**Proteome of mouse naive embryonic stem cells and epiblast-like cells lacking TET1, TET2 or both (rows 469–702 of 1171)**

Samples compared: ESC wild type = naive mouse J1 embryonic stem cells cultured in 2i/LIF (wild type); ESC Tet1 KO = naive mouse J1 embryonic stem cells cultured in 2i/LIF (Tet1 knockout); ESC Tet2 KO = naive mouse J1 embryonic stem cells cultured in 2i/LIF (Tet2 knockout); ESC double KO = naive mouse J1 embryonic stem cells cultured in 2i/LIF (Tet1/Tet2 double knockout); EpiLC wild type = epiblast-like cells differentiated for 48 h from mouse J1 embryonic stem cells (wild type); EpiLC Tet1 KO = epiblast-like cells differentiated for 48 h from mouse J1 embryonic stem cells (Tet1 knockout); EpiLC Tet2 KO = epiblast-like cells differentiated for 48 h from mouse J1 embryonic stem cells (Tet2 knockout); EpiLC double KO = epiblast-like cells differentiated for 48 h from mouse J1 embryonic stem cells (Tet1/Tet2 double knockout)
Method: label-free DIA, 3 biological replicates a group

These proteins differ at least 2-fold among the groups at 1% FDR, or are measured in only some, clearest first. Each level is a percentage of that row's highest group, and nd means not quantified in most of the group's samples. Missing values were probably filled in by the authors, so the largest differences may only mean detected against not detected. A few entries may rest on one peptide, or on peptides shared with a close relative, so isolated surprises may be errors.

symbol	ESC wild type	ESC Tet1 KO	ESC Tet2 KO	ESC double KO	EpiLC wild type	EpiLC Tet1 KO	EpiLC Tet2 KO	EpiLC double KO
Txndc9	58	49	52	68	100	95	91	91
Gnpda1	90	100	77	100	48	47	46	50
Gadd45gip1	100	95	47	11	12	10	11	14
Bend3	46	40	40	40	79	99	87	100
Lin28a	53	48	46	47	83	100	69	87
Pimreg	22	15	29	17	100	50	76	48
Slc27a2	57	71	23	32	78	100	72	66
Ube2t	15	29	32	47	74	69	100	60
Grb7	15	33	17	49	73	85	100	70
Ube2k	50	55	47	60	88	100	83	95
Ptgr3	52	67	100	67	37	14	49	20
Fth1	71	50	100	38	71	72	92	51
Palm	68	65	100	73	51	49	48	42
Atp6ap1	88	100	84	79	36	39	44	46
Septin6	29	47	49	55	81	100	66	75
Mtrfr	96	27	100	89	46	26	32	26
Map7d1	45	51	44	41	73	100	70	87
Tet2	100	90	7	22	17	23	17	15
Arid5b	96	100	87	63	21	21	24	20
Nras	90	85	100	90	46	49	63	51
Fscn1	100	77	74	75	55	54	54	44
Gcdh	100	80	92	78	56	41	50	50
Sptbn2	6	6	100	5	38	15	17	16
Mtco2	80	100	68	98	44	58	31	43
Top2a	50	50	46	52	82	80	100	95
Eef2	55	49	54	51	93	100	83	92
Ndufs4	82	100	74	78	60	74	45	54
Slc25a1	92	100	84	80	52	53	53	47
Cdk1	55	47	49	51	91	80	100	90
Shroom3	26	19	26	21	100	83	71	44
Ly75	51	100	87	97	20	16	23	19
Srm	54	57	55	41	93	96	100	90
Q91WD4	28	21	26	26	100	53	59	54
Tst	59	82	100	81	42	41	76	41
Nagk	77	88	100	96	40	40	28	19
Pck2	60	91	100	79	40	67	49	51
Ube2g1	37	52	59	60	96	100	92	85
Dsg2	10	17	12	100	9	13	9	17
Racgap1	41	41	52	41	74	58	100	71
Larp4	39	38	52	41	57	59	100	63
Dnaja1	55	48	50	68	85	84	95	100
Arid3a	11	14	100	12	12	12	8	9
Slc7a3	60	70	41	37	71	100	76	92
Pttg1ip	29	84	75	100	31	31	44	28
Gab1	46	36	50	45	90	72	100	89
Hgh1	43	45	54	49	89	99	100	82
Slc35f2	30	34	14	36	78	100	66	69
Tmx2	82	100	70	95	48	56	43	48
Fcsk	93	100	62	70	34	16	25	26
Prkar2a	70	91	75	100	37	47	40	50
Tcea3	95	100	69	60	52	44	86	42
Spryd4	94	100	98	100	54	57	43	54
Cbl	44	51	49	52	78	96	77	100
Mical1	100	71	82	74	40	27	46	49
Kif21a	14	18	20	14	13	32	100	19
Mlec	91	100	94	78	45	53	50	50
Acot1	35	91	79	53	73	100	90	83
Mpst	59	67	100	62	39	38	48	39
Top2b	53	52	46	53	79	84	100	92
Naf1	44	43	50	57	100	90	99	100
Nars1	77	93	100	88	49	56	61	55
Gpx2	23	30	100	13	36	27	86	17
Grhpr	73	99	80	100	49	72	50	76
Fam118a	33	56	100	65	55	69	48	67
Ndrg3	87	100	70	63	8	8	7	6
Lpp	12	22	25	39	74	100	88	85
Hic2	91	100	89	81	37	28	37	39
Phax	59	54	47	57	100	96	80	91
Rbmxl2	65	100	73	87	48	62	51	64
Inppl1	46	49	44	48	95	100	87	88
Atp5mf	82	100	71	84	44	59	37	53
Sdha	89	100	76	90	61	56	48	50
Llgl1	62	92	61	100	51	28	46	43
Glul	34	38	42	46	100	98	83	90
Kdm3b	86	78	94	100	49	49	43	51
Enox1	17	21	9	19	12	10	100	38
Mpc2	72	99	79	100	30	35	44	38
Peg3	73	30	79	33	100	75	90	17
Cdc34	58	54	46	61	92	80	100	99
Aacs	47	47	54	44	93	74	100	77
Mtmr7	63	38	75	74	100	54	82	71
Gstm2	93	100	93	77	57	65	53	45
Arl3	99	82	100	91	52	50	47	49
Agpat2	16	25	100	25	14	11	17	14
Blvra	100	7	7	8	6	9	7	8
Cgnl1	23	31	19	14	60	100	50	95
Cdca8	50	41	43	50	99	76	100	81
Clic1	83	88	92	100	58	50	52	50
Ctsl	77	100	64	70	54	32	41	38
H1-4	72	46	55	46	100	67	58	60
Crabp1	77	43	100	51	95	73	99	91
Adgrl2	24	19	21	25	53	95	56	100
Pdia5	93	84	100	91	44	42	57	43
Oas1a	80	71	100	96	31	28	25	25
Rnps1	47	56	64	74	86	100	90	98
Ndufa13	90	100	76	82	55	66	47	51
Bclaf3	8	6	7	52	75	100	7	39
Eif3j1/Eif3j2	58	48	50	49	100	91	77	81
Znf219	56	53	44	46	85	100	76	92
Dpysl2	60	45	100	36	78	49	70	50
Znf280c	58	46	43	43	100	99	71	73
Marcks	53	48	49	54	100	66	68	69
Atad1	53	64	49	61	87	100	79	87
Igfbp2	23	33	37	29	72	69	100	87
Ndufs5	75	100	72	80	57	74	44	52
Gng2	39	80	70	71	66	100	95	85
Grhl2	18	17	17	16	62	42	100	87
Hmgcl	70	97	100	97	46	46	46	49
Dnajb1	83	61	98	100	66	47	88	80
Bdh1	97	100	78	81	40	38	31	31
Aco2	66	74	100	58	43	49	57	44
Ckap2	43	33	56	50	100	45	91	71
Khdrbs3	58	34	100	58	56	44	71	44
Taf5l	84	95	89	100	51	23	38	23
Actn1	81	83	100	87	45	42	49	41
Uhrf1	93	96	55	45	100	85	89	69
Shroom2	27	41	41	45	80	100	74	98
Slk	71	85	78	100	44	41	45	54
Phyh	56	100	65	99	35	63	46	73
St13	64	62	100	67	50	51	81	54
Prmt1	81	65	45	45	100	97	94	88
Rras	80	77	100	71	40	45	58	43
Arhgap35	28	24	17	20	86	35	100	98
Psme2	55	53	63	44	90	73	100	86
Kif11	44	45	47	48	91	86	100	87
Metap2	51	59	58	50	66	88	100	75
Cenpv	64	100	56	99	46	61	43	67
Dnaja2	68	50	62	66	100	79	99	94
Zfand3	31	26	30	36	68	93	73	100
Rars2	100	96	90	86	54	61	31	26
Zranb3	100	96	90	97	32	30	28	32
Smg5	78	100	66	56	37	36	30	35
Dnaja3	86	97	100	55	83	80	76	45
Fam76a	100	94	75	84	57	34	51	41
Stat5b	62	100	97	94	40	40	47	33
Pycr3	69	53	92	46	76	49	100	44
Atp1a3	22	98	100	96	52	52	68	58
Itga6	92	100	100	94	53	48	69	56
Ahdc1	49	58	63	48	100	98	83	97
Gpalpp1	100	66	65	45	44	25	43	45
Firrm	34	13	10	13	56	46	99	100
Tubb2b	99	100	83	96	39	28	31	25
Iars2	76	95	83	100	46	49	50	56
Kif1a	35	10	31	29	85	94	77	100
Gpx4	73	81	100	97	46	50	72	50
Abcc4	74	87	100	58	47	51	59	35
Rnaset2a/Rnaset2b	63	100	66	66	31	35	38	35
Mpp1	76	100	73	100	41	49	49	59
H2bc26/H2bu2	48	26	54	48	100	64	71	57
Vps26a	100	88	63	73	53	38	44	40
Hebp1	77	100	81	82	38	36	40	33
Sun1	86	97	100	91	45	39	41	37
Ech1	92	87	100	96	57	42	75	42
Csad	32	72	100	81	52	38	48	56
Ybx3	52	49	58	60	90	95	100	93
Lamc1	84	97	74	100	45	42	60	53
Anxa2	82	48	82	100	40	34	69	62
Usb1	85	61	99	100	83	18	82	79
Stmn1	100	69	57	54	65	39	59	59
Znf516	74	100	84	99	9	9	11	10
Dctd	59	49	63	80	97	67	95	100
Amdhd2	77	95	100	98	36	41	34	35
Timm22	100	100	72	10	10	11	12	15
Ung	48	52	57	65	77	86	100	77
Sorl1	98	100	100	98	43	58	60	62
Dusp12	38	49	56	52	85	100	94	88
Atox1	50	61	52	53	83	100	84	92
Casp9	30	52	100	85	61	24	13	12
Gsk3a	60	52	43	51	98	93	86	100
Pgm1	76	100	93	90	47	54	40	47
Phaf1	59	70	33	100	13	13	37	18
Rad50	56	40	80	43	100	67	99	79
Swi5	61	48	59	58	93	84	100	96
Uggt1	84	100	89	99	43	44	53	52
Tpx2	63	55	51	50	89	80	100	84
P3h1	99	100	78	74	51	39	38	38
Plxnb2	63	70	100	79	32	34	43	29
Kiss1	50	77	38	100	88	88	60	100
Ccdc6	46	59	42	56	74	87	77	100
Pls3	64	78	48	71	73	100	56	85
Pitpnc1	49	55	23	70	71	77	61	100
Hmces	100	90	73	86	19	38	18	19
Rnf213	50	53	100	53	43	39	55	34
Rrm2	48	53	45	71	77	56	100	67
Prc1	52	39	45	45	91	63	100	84
Fam169a	52	50	55	47	92	75	87	100
Tubb3	100	70	80	78	58	48	57	55
Ndufb4	68	100	77	89	57	73	44	54
Pus10	84	93	74	100	43	56	49	64
Prrc1	83	100	92	73	43	51	61	45
Ndufb10	78	100	74	80	53	65	44	54
Lancl2	34	36	58	66	91	91	100	93
Colgalt1	93	85	100	94	60	48	71	57
Lss	55	50	59	55	86	76	100	73
Asah1	86	72	100	89	48	42	54	58
Gja1	28	27	15	31	90	100	100	89
Yes1	96	95	100	89	51	23	25	50
Mtch2	73	100	74	92	45	45	40	46
Cgn	33	32	16	35	91	100	86	92
Cpped1	90	86	98	100	25	33	31	34
Hsph1	59	51	70	48	78	79	100	77
Znf281	45	44	27	39	81	75	81	100
Cuta	76	73	100	49	39	31	39	56
Eps15l1	100	86	99	94	67	48	58	60
Dynll2	50	48	71	59	92	75	100	83
Exoc4	66	100	100	68	55	50	47	49
Abcd3	78	100	96	89	39	47	53	41
Nusap1	57	42	45	48	79	50	100	71
Msantd2	69	60	44	56	100	79	82	87
H2az1/H2az2	100	79	88	85	53	48	58	55
Folr1	35	16	57	33	77	100	94	90
Vac14	100	65	91	75	74	49	72	56
Nid2	100	75	71	75	27	24	45	50
Pla2g6	69	16	84	37	61	20	100	43
Yap1	49	61	59	76	73	100	82	95
Gla	32	100	100	86	31	15	62	27
Atg13	70	69	74	100	25	19	29	34
D8Ertd738e	51	40	39	56	96	69	100	76
Cbs	28	38	30	38	58	82	70	100
Glg1	93	86	79	100	69	47	59	63
Idi1	58	48	57	54	93	85	100	97
Cdc20	22	20	21	34	100	78	94	92
Tgm2	28	32	100	77	29	28	24	34
Tns3	100	88	58	67	49	52	60	57
Lrrc57	74	85	77	100	51	39	44	64
Tars1	65	69	100	64	50	51	73	51
Gnl3l	63	61	49	74	100	97	78	92
Gtse1	45	44	69	50	76	61	100	72
Klf14	94	89	94	100	62	54	48	73
Nefl	38	39	41	29	41	98	64	100
Grcc10	73	100	91	75	55	57	53	42
Map4k1	63	100	95	97	36	36	53	42
Knop1	61	57	47	51	88	100	94	94
Kif23	46	43	49	63	87	64	100	84